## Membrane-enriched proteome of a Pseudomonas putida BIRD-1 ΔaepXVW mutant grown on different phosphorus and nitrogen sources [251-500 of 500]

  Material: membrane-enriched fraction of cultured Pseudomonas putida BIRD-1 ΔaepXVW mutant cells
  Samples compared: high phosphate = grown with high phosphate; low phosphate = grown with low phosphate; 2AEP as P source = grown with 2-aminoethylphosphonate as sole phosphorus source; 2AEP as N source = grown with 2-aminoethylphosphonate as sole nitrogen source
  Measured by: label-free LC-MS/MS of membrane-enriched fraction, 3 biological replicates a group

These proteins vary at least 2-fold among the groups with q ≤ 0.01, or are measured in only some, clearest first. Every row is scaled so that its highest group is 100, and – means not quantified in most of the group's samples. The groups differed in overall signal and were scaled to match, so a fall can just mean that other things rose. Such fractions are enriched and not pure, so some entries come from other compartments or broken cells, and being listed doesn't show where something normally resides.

| Gene | Protein id | Protein | high phosphate | low phosphate | 2AEP as P source | 2AEP as N source |
| --- | --- | --- | --- | --- | --- | --- |
| PPUBIRD1_0592 | embl-cds:ADR58283 | Ethanolamine ammonia lyase large subunit | 31 | 12 | 100 | 71 |
| PPUBIRD1_4386 | embl-cds:ADR61959 | Hypothetical protein, conserved | 100 | 23 | 11 | – |
| PPUBIRD1_4046 | embl-cds:ADR61628 | Hypothetical protein, conserved | 100 | 68 | 12 | 94 |
| PPUBIRD1_1647 | embl-cds:ADR59316 | Electron transfer flavoprotein-ubiquinone oxidoreductase | 17 | 56 | 86 | 100 |
| lon_2 | embl-cds:ADR61698 |  | 78 | 100 | 21 | 59 |
| ctpL | embl-cds:ADR58302 |  | – | 29 | 100 | – |
| PPUBIRD1_0609 | embl-cds:ADR58299 | Acetyl-CoA carboxylase biotin carboxyl carrier protein subunit | 19 | 71 | 19 | 100 |
| PPUBIRD1_0136 | embl-cds:ADR57845 | Hypothetical protein, conserved | 100 | 21 | 13 | – |
| PPUBIRD1_2189 | embl-cds:ADR59826 | GntR family transcriptional regulator | 54 | 35 | 11 | 100 |
| PPUBIRD1_1120 | embl-cds:ADR58802 | Polar amino acid ABC transporter inner membrane subunit | 74 | 100 | 20 | 90 |
| rpmD | embl-cds:ADR58203 |  | 50 | 49 | 20 | 100 |
| PPUBIRD1_4214 | embl-cds:ADR61792 | Hypothetical protein, conserved | 85 | 37 | 100 | 19 |
| nadB | embl-cds:ADR61712 |  | 100 | 37 | 17 | 33 |
| PPUBIRD1_3970 | embl-cds:ADR61553 | Alkyl hydroperoxide reductase/thiol specific antioxidant/ Mal allergen | 100 | 43 | 15 | 62 |
| PPUBIRD1_3747 | embl-cds:ADR61336 | DEAD-box ATP dependent DNA helicase | 98 | 70 | 16 | 100 |
| rpmA | embl-cds:ADR58417 |  | 70 | 45 | 21 | 100 |
| pprA | embl-cds:ADR57921 |  | 72 | 82 | 20 | 100 |
| dnaK | embl-cds:ADR62002 |  | 24 | 100 | 60 | 49 |
| rpsG | embl-cds:ADR58181 |  | 37 | 44 | 15 | 100 |
| ccoP | embl-cds:ADR59268 |  | 22 | 73 | 66 | 100 |
| fadB_3 | embl-cds:ADR61111 |  | 13 | 29 | 100 | 24 |
| aguA | embl-cds:ADR57996 |  | 19 | 28 | 100 | 23 |
| PPUBIRD1_1287 | embl-cds:ADR58967 | Hypothetical protein, conserved | 29 | 100 | 13 | 57 |
| pcaR | embl-cds:ADR61764 |  | 100 | 45 | 16 | 37 |
| PPUBIRD1_0234 | embl-cds:ADR57940 | Hypothetical protein, conserved | – | 14 | 12 | 100 |
| PPUBIRD1_3054 | embl-cds:ADR60662 | Cyclic di-GMP-binding protein | 9 | 100 | – | 18 |
| ispB | embl-cds:ADR58415 |  | 48 | 31 | 100 | 19 |
| PPUBIRD1_4563 | embl-cds:ADR62126 | Acyl-CoA dehydrogenase domain-containing protein | 92 | 51 | 100 | 19 |
| PPUBIRD1_2098 | embl-cds:ADR59740 | Hypothetical protein, conserved | 9 | – | – | 100 |
| oadA | embl-cds:ADR57726 |  | 25 | 35 | 100 | 18 |
| PPUBIRD1_2208 | embl-cds:ADR59844 | Multidrug resistance protein mdtB | 100 | 19 | 13 | 32 |
| accC | embl-cds:ADR57727 |  | 44 | 57 | 100 | 22 |
| PPUBIRD1_3350 | embl-cds:ADR60946 | Aconitate hydratase | 21 | 58 | 100 | 73 |
| flhF | embl-cds:ADR59180 |  | 100 | 24 | 13 | – |
| sdhA | embl-cds:ADR59329 |  | 25 | 77 | 100 | 90 |
| PPUBIRD1_0960 | embl-cds:ADR58644 | Hypothetical protein, conserved | 72 | 100 | 25 | 70 |
| PPUBIRD1_4756 | embl-cds:ADR62313 | MltA domain-containing protein | 100 | 92 | – | 13 |
| uvrB | embl-cds:ADR61284 |  | 67 | 20 | 100 | 15 |
| PPUBIRD1_3349 | embl-cds:ADR60945 | Putative AcnD-accessory protein PrpF | 19 | 34 | 100 | 50 |
| PPUBIRD1_2590 | embl-cds:ADR60215 | Sugar transferase, putative | 18 | 87 | 60 | 100 |
| rplW | embl-cds:ADR58187 |  | 35 | 46 | 19 | 100 |
| PPUBIRD1_4180 | embl-cds:ADR61759 | 3-oxoadipate enol-lactonase | 33 | 22 | 100 | 19 |
| mqo3 | embl-cds:ADR60423 |  | 37 | 71 | 23 | 100 |
| PPUBIRD1_4541 | embl-cds:ADR62104 | Superfamily I DNA/RNA helicase-like protein | 59 | 26 | 100 | 30 |
| fpr | embl-cds:ADR61561 |  | 100 | 36 | 14 | 30 |
| PPUBIRD1_4726 | embl-cds:ADR62284 | Glycosyl transferase, putative | 88 | 48 | 18 | 100 |
| PPUBIRD1_4331 | embl-cds:ADR61906 | Putative reductase | 26 | 44 | 100 | 31 |
| csuC | embl-cds:ADR60923 |  | 97 | 97 | 20 | 100 |
| ndh | embl-cds:ADR58367 |  | 100 | 87 | 26 | 32 |
| PPUBIRD1_2370 | embl-cds:ADR60001 | Two component, sigma54 specific, transcriptional regulator, Fis family | 89 | 100 | 20 | 30 |
| PPUBIRD1_3632 | embl-cds:ADR61222 | RND efflux transporter | 88 | 100 | 17 | 64 |
| PPUBIRD1_3828 | embl-cds:ADR61415 | Polysaccharide biosynthesis protein CapD | 100 | 27 | 25 | 46 |
| PPUBIRD1_0548 | embl-cds:ADR58240 | Efflux ABC transporter ATP-binding protein | 100 | 33 | – | – |
| PPUBIRD1_1002 | embl-cds:ADR58684 | Hypothetical protein, conserved | 44 | 46 | 100 | 22 |
| PPUBIRD1_1654 | embl-cds:ADR59322 | GntR family transcriptional regulator | 100 | 27 | 20 | 65 |
| PPUBIRD1_0815 | embl-cds:ADR58501 | Histidine kinase | 52 | 16 | 100 | 15 |
| folE | embl-cds:ADR61377 |  | 17 | 79 | 100 | 95 |
| glyA_2 | embl-cds:ADR58399 |  | 19 | 28 | 100 | 25 |
| rpsM | embl-cds:ADR58207 |  | 31 | 45 | 24 | 100 |
| PPUBIRD1_1118 | embl-cds:ADR58800 | ABC transporter related protein | 80 | 76 | 21 | 100 |
| PPUBIRD1_0199 | embl-cds:ADR57906 | Surface adhesion protein, putative | 20 | 99 | 100 | 37 |
| PPUBIRD1_3805 | embl-cds:ADR61393 | Lipopolysaccharide biosynthesis protein | 50 | 100 | 22 | 94 |
| rplI | embl-cds:ADR62224 |  | 50 | 57 | 23 | 100 |
| PPUBIRD1_4547 | embl-cds:ADR62110 | Hypothetical protein | 66 | 60 | 100 | 15 |
| nuoB | embl-cds:ADR59396 |  | 18 | 65 | 100 | 66 |
| PPUBIRD1_3999 | embl-cds:ADR61582 | D-isomer specific 2-hydroxyacid dehydrogenase family protein | 15 | 29 | 100 | 72 |
| cobW | embl-cds:ADR59922 |  | 100 | 22 | 23 | 16 |
| thiG | embl-cds:ADR62446 |  | 41 | 19 | 100 | 20 |
| PPUBIRD1_1677 | embl-cds:ADR59344 | 3-oxoacyl-(acyl carrier protein) synthase I | 16 | 25 | 100 | 16 |
| rplM | embl-cds:ADR61824 |  | 46 | 48 | 25 | 100 |
| rplF | embl-cds:ADR58200 |  | 48 | 45 | 27 | 100 |
| PPUBIRD1_0767 | embl-cds:ADR58453 | 50S ribosomal protein L25 | 39 | 45 | 22 | 100 |
| topA | embl-cds:ADR61108 |  | 25 | 62 | 65 | 100 |
| gabT | embl-cds:ADR57943 |  | 81 | 55 | 100 | 30 |
| PPUBIRD1_3018 | embl-cds:ADR60629 | Phosphate ABC transporter, inner membrane subunit PstA | – | 18 | 100 | – |
| PPUBIRD1_4570 | embl-cds:ADR62133 | PhoH family protein | 100 | 16 | 58 | 52 |
| PPUBIRD1_1988 | embl-cds:ADR59636 | Alginate lyase 2 | 22 | 100 | 21 | 89 |
| PPUBIRD1_1758 | embl-cds:ADR59424 | Gamma-carboxygeranoyl-CoA hydratase | 100 | 53 | 18 | 32 |
| mexF | embl-cds:ADR59994 |  | 20 | 78 | 100 | 49 |
| ssb | embl-cds:ADR58216 |  | 22 | 80 | 100 | 32 |
| PPUBIRD1_0789 | embl-cds:ADR58475 | NAD-dependent epimerase/dehydratase | 57 | 100 | 17 | 54 |
| PPUBIRD1_4608 | embl-cds:ADR62169 | Integral membrane sensor hybrid histidine kinase | 73 | 48 | 100 | 16 |
| sdhB | embl-cds:ADR59330 |  | 23 | 100 | 94 | 72 |
| PPUBIRD1_4538 | embl-cds:ADR62101 | Hypothetical protein, conserved | 100 | 50 | 71 | 29 |
| rplO | embl-cds:ADR58204 |  | 53 | 53 | 22 | 100 |
| rpmG | embl-cds:ADR62622 |  | 43 | 46 | 16 | 100 |
| PPUBIRD1_0385 | embl-cds:ADR58081 | TonB-dependent siderophore receptor | 100 | 84 | 19 | 18 |
| PPUBIRD1_0620 | embl-cds:ADR58310 | Uncharacterized lipoprotein yfhM | 36 | 44 | 100 | 26 |
| rpsH | embl-cds:ADR58199 |  | 51 | 51 | 23 | 100 |
| PPUBIRD1_0850 | embl-cds:ADR58535 | ABC transporter related protein | 59 | 30 | 100 | 19 |
| oprQ | embl-cds:ADR57998 |  | 53 | 100 | 21 | 76 |
| PPUBIRD1_1310 | embl-cds:ADR58990 | Nitroreductase | 47 | 31 | 100 | 24 |
| pyrC | embl-cds:ADR58818 |  | 100 | 96 | 17 | 73 |
| PPUBIRD1_5082 | embl-cds:ADR62629 | Phosphomannomutase/phosphoglucomutase | 99 | 37 | 100 | 21 |
| rpsT | embl-cds:ADR58341 |  | 37 | 42 | 18 | 100 |
| PPUBIRD1_3720 | embl-cds:ADR61309 | UDP-N-acetylenolpyruvoylglucosamine reductase | 75 | 41 | 100 | 19 |
| rpsD | embl-cds:ADR58209 |  | 26 | 50 | 27 | 100 |
| fadA | embl-cds:ADR61110 |  | 18 | 27 | 100 | 25 |
| PPUBIRD1_4354 | embl-cds:ADR61928 | Methyl-accepting chemotaxis sensory transducer | 29 | 37 | 100 | 19 |
| PPUBIRD1_4650 | embl-cds:ADR62211 | Branched chain amino acid ABC transporter ATP-binding protein | 85 | 99 | 30 | 100 |
| PPUBIRD1_2367 | embl-cds:ADR59999 | Sensor histidine kinase | 28 | 100 | 31 | 83 |
| livG | embl-cds:ADR58864 |  | 44 | 58 | 22 | 100 |
| PPUBIRD1_2988 | embl-cds:ADR60600 | Hypothetical protein, conserved | 18 | 81 | – | 100 |
| PPUBIRD1_0011 | embl-cds:ADR57721 | ABC transporter, periplasmic polyamine-binding protein, putative | – | 29 | – | 100 |
| ampC | embl-cds:ADR60470 |  | 15 | 70 | – | 100 |
| rpoS | embl-cds:ADR61575 |  | 45 | 32 | 100 | 23 |
| PPUBIRD1_3108 | embl-cds:ADR60715 | Glyoxalase/bleomycin resistance protein/dioxygenase | 38 | 100 | 22 | 90 |
| PPUBIRD1_2237 | embl-cds:ADR59873 | Methyl-accepting chemotaxis transducer | 100 | 19 | 60 | 20 |
| sdhD | embl-cds:ADR59328 |  | 26 | 77 | 89 | 100 |
| atpB | embl-cds:ADR57769 |  | 21 | 56 | 64 | 100 |
| PPUBIRD1_1200 | embl-cds:ADR58882 | Acetolactate synthase | 28 | 51 | 100 | 42 |
| atpA | embl-cds:ADR57771 |  | 23 | 57 | 71 | 100 |
| PPUBIRD1_0407 | embl-cds:ADR58102 | Acyl-CoA dehydrogenase domain-containing protein | 21 | 24 | 100 | 26 |
| mqo2 | embl-cds:ADR58968 |  | 20 | 100 | 58 | 44 |
| rplB | embl-cds:ADR58188 |  | 53 | 27 | 21 | 100 |
| acnA | embl-cds:ADR61132 |  | 21 | 30 | 100 | 30 |
| rpsP | embl-cds:ADR61679 |  | 51 | 60 | 28 | 100 |
| PPUBIRD1_4389 | embl-cds:ADR61962 | Periplasmic binding protein | 100 | 18 | – | 27 |
| rplC | embl-cds:ADR58185 |  | 42 | 65 | 31 | 100 |
| PPUBIRD1_3731 | embl-cds:ADR61320 | Glutathione S-transferase domain-containing protein | 74 | 26 | 100 | 21 |
| sdhC | embl-cds:ADR59327 |  | 20 | 65 | 77 | 100 |
| PPUBIRD1_0814 | embl-cds:ADR58500 | Response regulator/TPR domain-containing protein | 59 | 30 | 100 | 21 |
| PPUBIRD1_1785 | embl-cds:ADR59448 | NCS1 nucleoside transporter | 26 | 100 | – | 73 |
| murG | embl-cds:ADR61803 |  | 100 | 48 | 25 | 56 |
| PPUBIRD1_0591 | embl-cds:ADR58282 | Ethanolamine ammonia-lyase light chain | 22 | 30 | 100 | 82 |
| proA | embl-cds:ADR62156 |  | 60 | 31 | 100 | 30 |
| PPUBIRD1_3532 | embl-cds:ADR61125 | Putative lipoprotein | 100 | 74 | 28 | 79 |
| clpB | embl-cds:ADR58366 |  | 81 | 70 | 100 | 34 |
| rpsB | embl-cds:ADR61607 |  | 49 | 77 | 33 | 100 |
| PPUBIRD1_4315 | embl-cds:ADR61890 | Fumarylacetoacetase | 100 | 44 | 23 | 35 |
| phaF | embl-cds:ADR62349 |  | 27 | 83 | 42 | 100 |
| PPUBIRD1_5012 | embl-cds:ADR62560 | Exopolyphosphatase | 31 | 58 | 100 | 28 |
| efp | embl-cds:ADR61345 |  | 28 | 100 | 67 | 67 |
| PPUBIRD1_3315 | embl-cds:ADR60913 | Sulfite reductase (ferredoxin) | 32 | 76 | 100 | 70 |
| rpoX | embl-cds:ADR58686 |  | 50 | 30 | – | 100 |
| braG | embl-cds:ADR58863 |  | 56 | 48 | 26 | 100 |
| ilvC | embl-cds:ADR61951 |  | 26 | 81 | 100 | 58 |
| PPUBIRD1_1108 | embl-cds:ADR58790 | Hypothetical protein, conserved | 44 | 73 | 23 | 100 |
| rplE | embl-cds:ADR58197 |  | 55 | 55 | 33 | 100 |
| PPUBIRD1_0763 | embl-cds:ADR58449 | ThiJ/PfpI domain protein | – | 21 | 100 | – |
| PPUBIRD1_4335 | embl-cds:ADR61909 | Cobalamin synthesis protein, P47K | 100 | 31 | 79 | 25 |
| rplA | embl-cds:ADR58175 |  | 76 | 80 | 33 | 100 |
| PPUBIRD1_0806 | embl-cds:ADR58492 | Hypothetical protein, conserved | 35 | 99 | 79 | 100 |
| atpG | embl-cds:ADR57770 |  | 26 | 56 | 63 | 100 |
| rplV | embl-cds:ADR58190 |  | 60 | 58 | 26 | 100 |
| PPUBIRD1_0630 | embl-cds:ADR58320 | Dehydratase | 100 | 27 | 53 | 62 |
| rplQ | embl-cds:ADR58211 |  | 64 | 46 | 25 | 100 |
| pgl | embl-cds:ADR58755 |  | 30 | 100 | 96 | 52 |
| PPUBIRD1_1404 | embl-cds:ADR59078 | RNA-binding S4 domain-containing protein | 50 | 44 | 27 | 100 |
| PPUBIRD1_4991 | embl-cds:ADR62539 | Iron ABC transporter, periplasmic iron-binding protein, putative | 100 | 31 | – | 13 |
| PPUBIRD1_2151 | embl-cds:ADR59790 | Acyl-CoA dehydrogenase, putative | 24 | – | 100 | – |
| PPUBIRD1_1563 | embl-cds:ADR59233 | Nucleoside-binding outer membrane protein-like protein | 21 | 24 | – | 100 |
| PPUBIRD1_3489 | embl-cds:ADR61082 | Response regulator | 40 | 34 | 100 | 28 |
| betB | embl-cds:ADR62405 |  | 57 | 32 | 100 | 26 |
| PPUBIRD1_0464 | embl-cds:ADR58158 | 2-nonaprenyl-3-methyl-6-methoxy-1,4-benzoquinol hydroxylase | 52 | 63 | 28 | 100 |
| PPUBIRD1_1167 | embl-cds:ADR58849 | OmpA/MotB domain protein | 28 | 100 | 72 | 66 |
| PPUBIRD1_2907 | embl-cds:ADR60519 | Alcohol dehydrogenase, zinc-containing | 27 | 54 | 100 | 44 |
| PPUBIRD1_0873 | embl-cds:ADR58557 | Phosphonate ABC transporter periplasmic phosphonate-binding protein | 47 | 83 | – | 100 |
| PPUBIRD1_3796 | embl-cds:ADR61384 | Alcohol dehydrogenase, zinc-containing | 34 | 50 | 100 | 29 |
| PPUBIRD1_0519 | embl-cds:ADR58213 | Bacterioferritin | – | 19 | 100 | 80 |
| PPUBIRD1_0157 | embl-cds:ADR57866 | Diguanylate cyclase | 37 | 46 | 30 | 100 |
| uvrA | embl-cds:ADR58214 |  | 29 | 75 | 69 | 100 |
| rpmB | embl-cds:ADR62623 |  | 56 | 48 | 34 | 100 |
| PPUBIRD1_2802 | embl-cds:ADR60415 | Putative glutathione S-transferase YghU | 67 | 39 | 100 | 31 |
| rplR | embl-cds:ADR58201 |  | 48 | 55 | 29 | 100 |
| hslO | embl-cds:ADR57982 |  | 34 | 100 | 97 | 84 |
| gcvT_2 | embl-cds:ADR62537 |  | 81 | 51 | 100 | 33 |
| PPUBIRD1_1087 | embl-cds:ADR58769 | Phosphoribosylformylglycinamidine synthase | 63 | 55 | 100 | 39 |
| rpsJ | embl-cds:ADR58184 |  | 39 | 59 | 32 | 100 |
| pntB | embl-cds:ADR57892 |  | 100 | 65 | 30 | 97 |
| PPUBIRD1_4115 | embl-cds:ADR61697 | Quinoprotein glucose dehydrogenase A | 63 | 100 | 36 | 99 |
| rpsR | embl-cds:ADR62226 |  | 61 | 71 | 33 | 100 |
| rpsC | embl-cds:ADR58191 |  | 41 | 61 | 42 | 100 |
| PPUBIRD1_1353 | embl-cds:ADR59031 | 3-oxoacyl-(acyl carrier protein) synthase III | 42 | 49 | 100 | 32 |
| rplK | embl-cds:ADR58174 |  | 77 | 60 | 32 | 100 |
| tsf | embl-cds:ADR61606 |  | 41 | 94 | 100 | 57 |
| PPUBIRD1_1268 | embl-cds:ADR58948 | Hypothetical protein, conserved | 100 | 83 | 33 | 72 |
| PPUBIRD1_2369 | embl-cds:ADR60000 | Integral membrane sensor signal transduction histidine kinase | 38 | 100 | 38 | 69 |
| rplJ | embl-cds:ADR58176 |  | 76 | 76 | 40 | 100 |
| purU_2 | embl-cds:ADR61773 |  | 54 | 50 | 100 | 32 |
| aceF | embl-cds:ADR58069 |  | 40 | 100 | 65 | 66 |
| PPUBIRD1_3405 | embl-cds:ADR61000 | Methyl-accepting chemotaxis transducer | 36 | 50 | 100 | 41 |
| PPUBIRD1_2562 | embl-cds:ADR60187 | Aldo/keto reductase | 100 | 62 | 82 | 38 |
| PPUBIRD1_1836 | embl-cds:ADR59499 | Choline/carnitine/betaine transporter family protein | 65 | 100 | 33 | 67 |
| rpsQ | embl-cds:ADR58194 |  | 66 | 86 | 36 | 100 |
| panC | embl-cds:ADR61974 |  | 100 | 54 | 95 | 38 |
| pta | embl-cds:ADR58506 |  | 87 | 34 | 100 | 40 |
| gltB | embl-cds:ADR62418 |  | 41 | 100 | 52 | 100 |
| PPUBIRD1_1284 | embl-cds:ADR58964 | Hypothetical protein, conserved | – | – | 100 | 25 |
| oprD | embl-cds:ADR58923 |  | 35 | 75 | 41 | 100 |
| PPUBIRD1_1326 | embl-cds:ADR59005 | AAA family ATPase | 92 | 47 | 100 | 38 |
| guaB | embl-cds:ADR58763 |  | 36 | 40 | 100 | 43 |
| ssuA | embl-cds:ADR57967 |  | – | – | 100 | 16 |
| PPUBIRD1_1985 | embl-cds:ADR59633 | L-ornithine N5-oxygenase | 100 | 31 | – | – |
| PPUBIRD1_2049 | embl-cds:ADR59696 | Hypothetical protein | 100 | 69 | 99 | 40 |
| gap_2 | embl-cds:ADR61098 |  | 38 | 51 | 100 | 36 |
| PPUBIRD1_4698 | embl-cds:ADR62256 | Hypothetical protein, conserved | 39 | 38 | 100 | 77 |
| PPUBIRD1_0035 | embl-cds:ADR57745 | Cyclopropane-fatty-acyl-phospholipid synthase | 100 | 78 | 42 | 72 |
| PPUBIRD1_1980 | embl-cds:ADR59628 | Periplasmic solute binding protein | 100 | 44 | – | 35 |
| purM | embl-cds:ADR61535 |  | 53 | 50 | 100 | 44 |
| rpsA | embl-cds:ADR61428 |  | 55 | 73 | 43 | 100 |
| groEL | embl-cds:ADR61779 |  | 40 | 100 | 71 | 78 |
| aceE | embl-cds:ADR58070 |  | 43 | 100 | 62 | 62 |
| PPUBIRD1_0148 | embl-cds:ADR57857 | Periplasmic solute binding protein | 100 | 58 | – | 46 |
| PPUBIRD1_1415 | embl-cds:ADR59089 | Cationic amino acid ABC transporter, periplasmic binding protein | 42 | 100 | – | 88 |
| PPUBIRD1_0810 | embl-cds:ADR58496 | Acyl-CoA synthetase | 47 | 51 | 100 | 39 |
| PPUBIRD1_1803 | embl-cds:ADR59466 | Isocitrate dehydrogenase | 59 | 74 | 100 | 46 |
| PPUBIRD1_4065 | embl-cds:ADR61647 | Response regulator/GGDEF domain-containing protein | 86 | 60 | 100 | 39 |
| PPUBIRD1_4631 | embl-cds:ADR62192 | ABC transporter related protein | 38 | 59 | – | 100 |
| PPUBIRD1_2915 | embl-cds:ADR60527 | Hypothetical protein, conserved | 23 | 100 | – | 79 |
| bkdB | embl-cds:ADR59112 |  | 100 | 36 | – | 47 |
| PPUBIRD1_2020 | embl-cds:ADR59668 | Glutathione S-transferase family protein | 96 | 71 | 100 | 41 |
| PPUBIRD1_3533 | embl-cds:ADR61126 | Methyl-accepting chemotaxis sensory transducer | – | 100 | 35 | – |
| gltD | embl-cds:ADR62417 |  | 51 | 83 | 42 | 100 |
| opdA | embl-cds:ADR57833 |  | 44 | 49 | 100 | 47 |
| PPUBIRD1_3502 | embl-cds:ADR61095 | Glycerophosphoryl diester phosphodiesterase | 84 | 77 | 44 | 100 |
| PPUBIRD1_5072 | embl-cds:ADR62619 | Aldehyde dehydrogenase family protein | 56 | 84 | 100 | 41 |
| fabG_2 | embl-cds:ADR61298 |  | 43 | 64 | 100 | 42 |
| glmM | embl-cds:ADR61991 |  | 100 | 84 | 43 | 51 |
| PPUBIRD1_1636 | embl-cds:ADR59305 | Aminotransferase, class V | 100 | 45 | – | 36 |
| hsdR | embl-cds:ADR62020 |  | 99 | 56 | 100 | 47 |
| PPUBIRD1_3860 | embl-cds:ADR61447 | Hypothetical protein, conserved | 100 | 72 | 47 | 52 |
| murE | embl-cds:ADR61808 |  | 100 | 50 | 80 | 52 |
| PPUBIRD1_3957 | embl-cds:ADR61540 | Hypothetical protein, conserved | – | 84 | 100 | 50 |
| PPUBIRD1_3389 | embl-cds:ADR60984 | Extracellular solute-binding protein, family 1 | 18 | 29 | – | 100 |
| fbp | embl-cds:ADR62382 |  | 52 | 62 | 100 | 50 |
| PPUBIRD1_1635 | embl-cds:ADR59304 | Hypothetical protein, conserved | 100 | 78 | – | 32 |
| PPUBIRD1_0052 | embl-cds:ADR57762 | Regulatory protein, IclR | 63 | 27 | – | 100 |
| fadD | embl-cds:ADR61033 |  | 74 | 31 | – | 100 |
| PPUBIRD1_1977 | embl-cds:ADR59625 | Hypothetical protein, conserved | 96 | 100 | – | 37 |
| PPUBIRD1_3394 | embl-cds:ADR60989 | Sugar ABC transporter, ATP-binding protein | 63 | – | – | 100 |
| PPUBIRD1_4494 | embl-cds:ADR62063 | Putative type IV secretion system protein DotC | 75 | 100 | – | 38 |
| sodA | embl-cds:ADR58681 |  | 100 | 72 | – | – |
| PPUBIRD1_4299 | embl-cds:ADR61875 | Hypothetical protein, conserved | – | 77 | 100 | 64 |
| PPUBIRD1_2986 | embl-cds:ADR60598 | Hypothetical protein, conserved | 84 | 100 | – | 96 |
| PPUBIRD1_2426 | embl-cds:ADR60054 | TonB-dependent siderophore receptor | 88 | 100 | – | – |
| phaG | embl-cds:ADR61731 |  | – | – | 100 | – |
| xenB | embl-cds:ADR58656 |  | – | – | 100 | – |
| PPUBIRD1_3129 | embl-cds:ADR60735 | Major facilitator transporter | – | – | – | 100 |
| PPUBIRD1_2333 | embl-cds:ADR59965 | Hypothetical protein, conserved | – | – | – | 100 |
| PPUBIRD1_2330 | embl-cds:ADR59961 | Hypothetical protein, conserved | – | – | – | 100 |
| qedH | embl-cds:ADR60613 |  | – | – | – | 100 |
| acoB | embl-cds:ADR58294 |  | – | – | – | 100 |
| PPUBIRD1_2327 | embl-cds:ADR59960 | Aldehyde dehydrogenase | – | – | – | 100 |
| PPUBIRD1_3121 | embl-cds:ADR60728 | Methyltransferase type 12 | – | – | 100 | – |
| PPUBIRD1_2433 | embl-cds:ADR60061 | GTP cyclohydrolase folE2 | 100 | – | – | – |
| PPUBIRD1_3006 | embl-cds:ADR60617 | ABC-type branched-chain amino acid transport systems periplasmic component-like protein | – | – | – | 100 |
| tauD | embl-cds:ADR57960 |  | – | – | 100 | – |
| PPUBIRD1_1641 | embl-cds:ADR59310 | Efflux transporter, RND family, MFP subunit | 100 | – | – | – |
| PPUBIRD1_3016 | embl-cds:ADR60627 | Hypothetical protein, conserved | – | – | 100 | – |